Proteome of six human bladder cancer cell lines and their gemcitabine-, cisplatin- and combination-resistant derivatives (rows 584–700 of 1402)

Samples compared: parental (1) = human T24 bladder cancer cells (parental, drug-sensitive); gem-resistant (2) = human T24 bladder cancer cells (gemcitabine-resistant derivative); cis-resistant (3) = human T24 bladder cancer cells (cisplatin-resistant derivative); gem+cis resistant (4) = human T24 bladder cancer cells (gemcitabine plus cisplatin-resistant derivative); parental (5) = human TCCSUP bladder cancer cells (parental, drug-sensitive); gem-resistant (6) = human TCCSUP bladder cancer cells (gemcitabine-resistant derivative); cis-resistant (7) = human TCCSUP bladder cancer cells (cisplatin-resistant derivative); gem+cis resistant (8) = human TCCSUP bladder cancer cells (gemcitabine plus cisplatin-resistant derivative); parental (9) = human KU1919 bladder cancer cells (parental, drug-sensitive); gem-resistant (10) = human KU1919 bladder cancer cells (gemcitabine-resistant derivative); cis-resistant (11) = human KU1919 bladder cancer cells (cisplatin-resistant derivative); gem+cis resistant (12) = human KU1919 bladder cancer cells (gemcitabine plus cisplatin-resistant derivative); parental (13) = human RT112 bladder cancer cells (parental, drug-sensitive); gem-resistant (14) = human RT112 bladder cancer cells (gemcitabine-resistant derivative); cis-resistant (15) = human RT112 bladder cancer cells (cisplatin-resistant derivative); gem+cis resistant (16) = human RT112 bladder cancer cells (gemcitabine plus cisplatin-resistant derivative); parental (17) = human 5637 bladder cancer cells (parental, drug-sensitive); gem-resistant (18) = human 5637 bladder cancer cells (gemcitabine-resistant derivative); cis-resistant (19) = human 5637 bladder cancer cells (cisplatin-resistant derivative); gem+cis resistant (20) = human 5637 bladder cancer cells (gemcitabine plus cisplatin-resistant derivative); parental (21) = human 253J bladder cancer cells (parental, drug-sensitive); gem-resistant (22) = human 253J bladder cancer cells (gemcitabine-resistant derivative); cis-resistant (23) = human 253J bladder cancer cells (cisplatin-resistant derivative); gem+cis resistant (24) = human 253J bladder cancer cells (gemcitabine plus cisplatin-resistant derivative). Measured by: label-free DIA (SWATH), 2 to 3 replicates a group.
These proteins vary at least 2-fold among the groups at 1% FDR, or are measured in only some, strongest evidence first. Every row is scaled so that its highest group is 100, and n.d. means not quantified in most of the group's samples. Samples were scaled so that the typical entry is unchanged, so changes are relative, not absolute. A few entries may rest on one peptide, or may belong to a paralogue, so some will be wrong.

gene,parental (1),gem-resistant (2),cis-resistant (3),gem+cis resistant (4),parental (5),gem-resistant (6),cis-resistant (7),gem+cis resistant (8),parental (9),gem-resistant (10),cis-resistant (11),gem+cis resistant (12),parental (13),gem-resistant (14),cis-resistant (15),gem+cis resistant (16),parental (17),gem-resistant (18),cis-resistant (19),gem+cis resistant (20),parental (21),gem-resistant (22),cis-resistant (23),gem+cis resistant (24)
ANXA7,32,70,17,100,10,19,19,8,13,17,15,22,27,22,19,16,6,4,9,8,17,24,18,13
PTPN23,51,57,59,34,82,80,77,100,27,43,51,47,14,n.d.,31,26,25,49,38,29,29,29,28,41
ERAP1,23,27,24,46,36,44,35,37,11,23,23,15,36,45,24,33,36,93,100,44,65,72,73,58
FDFT1,43,7,13,17,8,100,14,35,12,14,17,47,42,44,19,26,37,26,41,26,14,16,16,16
AGR2,12,n.d.,n.d.,9,n.d.,9,n.d.,n.d.,37,100,18,n.d.,64,44,43,30,19,n.d.,25,n.d.,n.d.,n.d.,n.d.,n.d.
ROCK2,30,29,27,31,16,26,20,19,34,34,44,45,43,42,33,31,23,55,100,36,95,n.d.,97,72
PSMD9,100,59,46,51,31,46,47,40,52,51,44,30,53,58,36,44,31,22,34,23,44,70,51,49
IGF2BP2,19,47,66,29,66,51,44,17,61,45,82,55,53,34,75,48,100,45,38,15,34,56,20,23
ALDH3A1,n.d.,n.d.,n.d.,n.d.,4,34,n.d.,n.d.,n.d.,n.d.,57,n.d.,78,100,64,98,n.d.,n.d.,n.d.,n.d.,n.d.,n.d.,n.d.,n.d.
EEF1A2,90,61,47,38,100,n.d.,88,52,7,n.d.,47,13,72,44,24,32,29,75,n.d.,22,33,29,n.d.,39
NT5C2,n.d.,39,19,21,49,46,36,n.d.,n.d.,22,31,11,33,21,17,35,n.d.,100,76,66,72,37,41,65
AKR1B10,n.d.,n.d.,n.d.,n.d.,n.d.,n.d.,n.d.,n.d.,n.d.,n.d.,n.d.,n.d.,n.d.,n.d.,n.d.,n.d.,n.d.,n.d.,n.d.,n.d.,60,79,10,100
PRDX2,31,25,40,29,46,23,35,36,43,50,50,47,100,83,54,68,54,75,32,28,41,49,22,36
ANP32E,29,30,21,35,78,51,45,71,38,27,24,40,73,100,65,59,60,33,37,65,58,30,40,46
CAP2,30,26,46,17,18,67,35,39,99,83,19,62,19,25,23,28,26,49,n.d.,n.d.,83,100,73,93
PARVA,58,37,36,39,17,48,23,n.d.,n.d.,n.d.,n.d.,n.d.,13,19,n.d.,23,22,41,43,100,n.d.,n.d.,n.d.,n.d.
ITPA,42,33,33,48,33,31,44,47,16,21,19,15,49,43,40,32,100,55,47,52,54,40,45,51
NBN,14,17,18,40,78,93,100,48,64,64,77,65,48,51,46,39,20,41,28,24,n.d.,n.d.,n.d.,n.d.
SLC38A2,71,100,64,n.d.,96,54,46,26,41,64,10,39,30,23,25,41,46,44,17,17,62,46,50,n.d.
PAXX,43,10,62,12,59,19,60,45,17,31,50,29,30,29,n.d.,16,100,54,33,38,56,62,57,44
FSCN1,66,36,37,30,39,95,49,26,69,100,83,44,75,72,71,79,60,63,36,60,43,37,24,41
NNMT,7,4,5,4,10,12,12,n.d.,n.d.,n.d.,n.d.,n.d.,n.d.,n.d.,n.d.,n.d.,n.d.,n.d.,n.d.,n.d.,15,100,18,25
VPS26B,57,50,84,47,37,63,35,30,13,12,14,17,100,70,70,44,48,59,30,39,18,n.d.,29,47
PPCS,45,n.d.,n.d.,23,23,28,11,9,21,14,41,28,50,100,56,34,12,23,30,37,20,16,35,33
ENOPH1,12,23,33,37,100,78,55,68,35,27,55,51,52,33,53,31,42,80,49,32,48,22,22,23
H1-3,62,100,30,86,10,17,17,12,26,28,3,26,4,n.d.,n.d.,n.d.,n.d.,n.d.,n.d.,n.d.,14,n.d.,n.d.,54
GPD1L,38,49,64,46,36,30,42,60,19,27,18,29,88,41,100,50,n.d.,25,25,20,21,24,27,39
CYRIB,100,87,58,64,35,24,20,31,65,30,33,39,43,24,27,21,50,73,42,49,98,n.d.,n.d.,83
BAG3,40,18,29,19,77,43,53,44,20,55,35,27,66,83,48,53,60,23,27,31,95,58,100,76
RPRD1A,14,22,22,26,12,13,19,42,14,28,20,n.d.,11,15,11,n.d.,n.d.,46,20,19,n.d.,n.d.,97,100
ABI1,37,22,27,30,59,75,76,33,53,67,38,69,100,60,62,70,42,42,48,47,71,68,63,57
POLR1C,20,19,48,22,72,47,55,100,62,59,60,53,54,50,65,51,76,56,83,85,32,33,34,38
SCAMP2,28,21,21,11,51,29,26,31,47,50,39,46,29,12,14,13,92,61,41,38,97,100,83,94
GSTO1,59,41,52,45,23,15,30,18,17,22,28,18,13,18,27,32,52,36,42,56,47,90,100,46
CLASP1,46,60,40,50,36,44,46,48,24,33,33,37,20,n.d.,20,22,56,85,44,53,100,97,87,83
PDE12,32,62,60,33,35,27,31,51,36,33,29,63,23,25,46,37,94,96,100,95,54,17,28,43
GNL3,21,26,21,17,45,33,61,100,24,17,32,22,77,59,58,66,26,30,34,29,27,21,25,20
INPP4B,n.d.,n.d.,n.d.,n.d.,57,n.d.,n.d.,63,17,18,19,38,77,45,n.d.,33,18,63,62,100,n.d.,n.d.,n.d.,n.d.
NOP2,71,91,100,69,34,20,30,54,55,46,39,39,44,42,34,36,28,25,46,22,54,45,42,32
HUWE1,53,63,23,53,86,66,98,100,26,36,36,47,52,59,50,36,23,49,50,48,50,32,44,50
RPRD1B,26,21,23,27,39,27,22,24,76,42,60,53,75,50,50,39,72,100,56,51,24,42,32,49
CCAR1,37,19,19,14,49,45,39,35,78,73,88,88,100,69,87,83,49,33,37,76,36,38,26,35
CSPG4,n.d.,n.d.,n.d.,n.d.,3,n.d.,29,22,n.d.,100,n.d.,n.d.,n.d.,n.d.,n.d.,n.d.,n.d.,n.d.,n.d.,n.d.,n.d.,64,n.d.,67
UBA1,44,93,74,84,79,61,84,86,40,47,55,37,37,53,37,40,71,100,91,96,71,65,77,66
SPTLC1,11,30,9,27,75,78,99,92,14,33,26,38,17,n.d.,n.d.,25,41,58,89,100,83,26,21,21
NANS,39,56,43,51,54,40,52,48,21,25,37,29,32,33,33,34,23,50,35,47,91,100,92,79
NUDT1,73,23,38,19,34,40,18,18,79,100,68,81,50,53,62,n.d.,42,46,34,41,61,n.d.,54,58
NAGA,28,18,37,29,n.d.,n.d.,100,n.d.,19,9,25,n.d.,36,29,n.d.,n.d.,n.d.,n.d.,n.d.,n.d.,n.d.,22,n.d.,21
INF2,100,70,84,56,19,34,37,23,22,62,33,49,25,16,16,23,8,14,38,23,19,21,24,35
AKR1C1,n.d.,n.d.,n.d.,n.d.,13,100,11,n.d.,n.d.,n.d.,n.d.,n.d.,32,12,16,11,41,n.d.,n.d.,23,23,46,n.d.,33
CFH,n.d.,n.d.,87,n.d.,n.d.,n.d.,n.d.,n.d.,n.d.,n.d.,18,30,n.d.,12,32,23,60,n.d.,34,100,n.d.,n.d.,n.d.,n.d.
PKP3,47,20,23,22,47,55,n.d.,37,58,100,47,41,63,89,55,92,55,20,48,52,n.d.,n.d.,n.d.,n.d.
ACAA1,78,37,31,35,14,80,29,10,44,51,64,53,81,98,79,79,90,61,53,43,100,81,31,35
DNM2,100,94,50,84,84,67,49,49,24,45,48,60,52,34,40,35,29,58,48,23,69,50,48,76
FOXK1,47,31,54,34,47,81,57,66,23,26,33,30,31,38,30,42,55,58,58,100,29,31,23,24
ITM2B,18,29,10,23,45,33,n.d.,45,18,29,23,18,31,31,15,n.d.,27,14,n.d.,n.d.,100,70,24,26
CAV1,14,9,5,12,14,16,7,7,43,100,24,58,19,24,18,26,25,18,40,42,48,23,28,31
COL1A2,76,n.d.,n.d.,n.d.,n.d.,91,26,10,n.d.,n.d.,n.d.,n.d.,100,n.d.,n.d.,n.d.,n.d.,n.d.,n.d.,n.d.,n.d.,n.d.,n.d.,n.d.
CEACAM5,n.d.,n.d.,n.d.,34,47,36,28,n.d.,n.d.,n.d.,n.d.,100,n.d.,n.d.,n.d.,n.d.,n.d.,n.d.,n.d.,n.d.,9,8,19,n.d.
GLG1,12,17,7,25,42,51,76,44,92,100,70,80,27,34,38,45,27,20,22,12,n.d.,23,n.d.,n.d.
FERMT1,n.d.,n.d.,n.d.,n.d.,n.d.,n.d.,n.d.,n.d.,93,89,95,100,26,n.d.,16,n.d.,83,89,50,29,n.d.,n.d.,n.d.,n.d.
IVL,n.d.,n.d.,n.d.,n.d.,n.d.,25,56,55,n.d.,n.d.,n.d.,n.d.,100,14,21,15,63,10,14,8,n.d.,n.d.,n.d.,n.d.
FAM114A2,30,13,18,18,75,94,72,100,17,18,24,29,23,55,14,20,17,14,n.d.,20,34,34,17,28
CDCP1,n.d.,44,n.d.,n.d.,n.d.,n.d.,100,n.d.,18,n.d.,22,13,n.d.,n.d.,n.d.,n.d.,n.d.,n.d.,n.d.,n.d.,14,13,n.d.,4
ANXA11,43,39,28,28,39,40,100,41,23,23,17,27,37,32,26,33,38,37,29,41,19,37,36,40
CKMT1A,n.d.,n.d.,n.d.,n.d.,9,n.d.,n.d.,31,n.d.,n.d.,n.d.,n.d.,n.d.,n.d.,n.d.,n.d.,79,9,n.d.,10,n.d.,100,n.d.,n.d.
HIP1R,36,26,18,14,81,n.d.,59,n.d.,23,15,20,17,65,47,21,30,61,100,36,45,n.d.,n.d.,n.d.,n.d.
TRIM29,86,60,n.d.,n.d.,n.d.,n.d.,n.d.,n.d.,45,47,n.d.,67,42,23,25,29,53,9,44,33,n.d.,100,79,n.d.
RBM3,55,100,57,67,41,59,71,72,17,25,16,16,38,53,37,n.d.,11,11,12,11,49,51,69,62
PDIA4,68,44,41,48,27,40,32,20,57,48,47,49,39,45,38,26,38,26,36,27,63,100,68,68
MME,n.d.,16,n.d.,15,100,67,5,19,n.d.,n.d.,n.d.,n.d.,n.d.,n.d.,n.d.,n.d.,n.d.,n.d.,n.d.,n.d.,n.d.,n.d.,n.d.,n.d.
ADK,79,67,55,55,32,37,69,53,63,100,51,98,50,42,26,41,35,23,54,44,13,31,56,29
SUB1,93,73,61,50,63,64,64,60,31,50,28,44,30,32,29,32,100,47,56,60,20,24,27,23
ARPC1B,85,72,48,64,75,49,70,62,33,58,22,18,97,100,83,79,29,41,41,58,60,50,68,62
NPEPPS,21,42,33,44,37,50,44,43,25,29,58,93,53,54,60,64,49,100,90,93,42,47,56,57
PLAU,10,n.d.,n.d.,20,9,15,n.d.,n.d.,n.d.,n.d.,n.d.,n.d.,n.d.,n.d.,n.d.,n.d.,n.d.,16,8,8,34,60,100,n.d.
STAMBP,31,14,22,34,21,32,18,15,32,50,47,41,48,32,47,41,51,65,69,100,27,31,17,38
STRN,26,22,12,24,53,n.d.,100,69,32,40,48,67,24,13,17,16,20,23,17,17,32,45,n.d.,80
SCIN,n.d.,n.d.,n.d.,n.d.,n.d.,100,n.d.,24,n.d.,n.d.,n.d.,n.d.,n.d.,n.d.,n.d.,n.d.,n.d.,n.d.,n.d.,n.d.,11,16,n.d.,17
DHX15,27,32,31,33,40,26,26,26,35,43,47,45,88,100,66,65,37,43,50,52,21,18,22,27
NIBAN1,n.d.,n.d.,11,n.d.,14,45,50,51,n.d.,n.d.,n.d.,n.d.,n.d.,n.d.,n.d.,n.d.,n.d.,n.d.,n.d.,n.d.,100,81,68,70
VAV2,74,32,58,35,62,60,33,35,n.d.,27,35,35,22,n.d.,n.d.,n.d.,94,100,53,54,17,n.d.,31,37
HEATR3,100,94,58,92,86,44,49,72,45,45,29,54,37,41,37,22,n.d.,47,29,57,41,14,20,37
SUMF1,n.d.,n.d.,n.d.,n.d.,23,61,29,85,n.d.,68,30,100,50,37,n.d.,n.d.,18,10,18,n.d.,22,81,24,n.d.
SF3A3,60,46,55,41,65,53,49,56,51,46,35,44,12,17,16,21,100,85,54,54,40,19,28,15
P4HA2,10,16,10,19,20,78,23,19,32,36,31,100,16,21,15,19,14,48,8,9,12,16,14,23
FABP5,15,10,20,14,18,n.d.,n.d.,n.d.,21,31,30,21,27,16,7,6,33,8,9,17,52,60,100,46
KGD4,10,9,6,n.d.,7,n.d.,14,18,n.d.,13,8,16,n.d.,n.d.,97,100,n.d.,n.d.,n.d.,n.d.,n.d.,77,67,n.d.
STIM1,n.d.,n.d.,n.d.,n.d.,6,100,n.d.,n.d.,n.d.,22,n.d.,28,n.d.,90,n.d.,n.d.,n.d.,34,n.d.,n.d.,n.d.,25,n.d.,n.d.
QSOX1,21,32,17,28,52,60,100,53,20,60,32,44,44,37,25,n.d.,25,79,25,19,32,44,35,25
CAST,100,34,39,46,25,94,25,16,32,68,28,49,77,71,51,46,40,17,38,23,34,40,44,42
LRP1,n.d.,n.d.,n.d.,n.d.,42,78,43,48,33,53,24,15,n.d.,n.d.,n.d.,n.d.,n.d.,n.d.,n.d.,n.d.,n.d.,97,100,69
MYO1B,23,48,71,29,56,27,20,31,26,38,40,67,61,48,47,40,45,71,100,64,43,26,46,41
LUC7L2,100,50,73,47,38,33,23,25,72,70,46,57,31,39,48,32,53,33,31,29,44,39,47,61
TRAP1,17,28,36,42,42,27,37,49,33,14,10,6,32,15,25,29,17,32,13,28,100,58,91,54
TM9SF3,20,16,18,19,100,95,60,63,28,29,38,35,17,15,17,20,15,21,16,39,33,36,29,28
HMGB2,18,20,24,15,23,48,74,100,51,58,38,30,44,38,69,90,75,35,25,32,40,30,25,32
COG2,n.d.,100,n.d.,69,67,73,n.d.,48,93,68,64,82,14,23,15,28,43,46,30,30,67,75,80,90
PSMA7,37,14,18,12,51,100,67,76,13,46,53,14,19,27,24,28,44,15,91,51,36,56,65,38
ACO2,9,20,13,18,21,30,29,38,26,9,25,12,17,16,22,23,76,100,37,54,31,22,16,11
CTPS1,56,54,64,31,79,49,56,78,53,52,53,45,36,33,26,32,66,100,60,68,43,47,38,36
DEK,38,42,53,40,11,18,20,17,26,27,20,22,59,85,100,73,35,30,28,47,39,37,40,31
TMPO,79,46,44,38,54,40,38,34,52,46,31,33,86,100,79,51,71,66,48,51,24,31,30,29
NT5E,n.d.,n.d.,n.d.,n.d.,12,17,23,53,31,33,100,35,n.d.,n.d.,n.d.,n.d.,n.d.,n.d.,15,6,22,n.d.,12,n.d.
OXCT1,11,27,10,21,45,86,57,100,n.d.,n.d.,n.d.,n.d.,n.d.,n.d.,n.d.,n.d.,n.d.,8,n.d.,10,n.d.,n.d.,n.d.,n.d.
TMSB4X,15,19,10,9,18,39,79,39,26,54,35,31,50,67,57,80,63,31,100,81,n.d.,57,52,25
TXN,10,11,9,9,30,32,34,17,23,38,100,88,71,54,40,85,12,5,34,27,10,16,10,7
PGLS,40,33,28,38,38,59,52,36,23,36,38,39,61,70,69,75,48,67,59,69,72,89,100,78
SNX9,100,68,54,96,53,57,63,42,17,21,41,65,31,30,38,33,n.d.,25,37,28,70,62,77,90
COLGALT1,90,62,71,89,42,100,48,35,21,25,34,25,61,36,26,33,17,16,66,27,65,74,73,43
CD59,29,15,10,15,8,26,23,24,60,60,100,71,18,16,14,26,10,16,23,17,50,16,40,6
IMP3,37,43,38,50,49,14,25,34,69,56,91,45,49,53,73,43,28,60,62,100,59,41,53,61
GNL1,100,37,34,44,30,22,29,21,23,8,10,9,7,4,11,12,15,42,26,17,20,15,25,17
SERPINH1,24,54,60,31,87,100,58,84,22,27,26,25,52,90,63,69,61,50,42,21,60,87,45,68
PDHA1,18,21,24,14,42,53,55,100,70,15,22,18,10,17,73,75,13,42,16,61,91,85,95,86
RTF1,40,15,27,12,37,25,28,30,41,39,31,26,23,22,27,23,100,81,59,64,11,17,16,17
SEPTIN8,81,58,100,44,21,74,42,51,66,61,65,85,57,65,55,50,38,73,30,21,29,29,36,44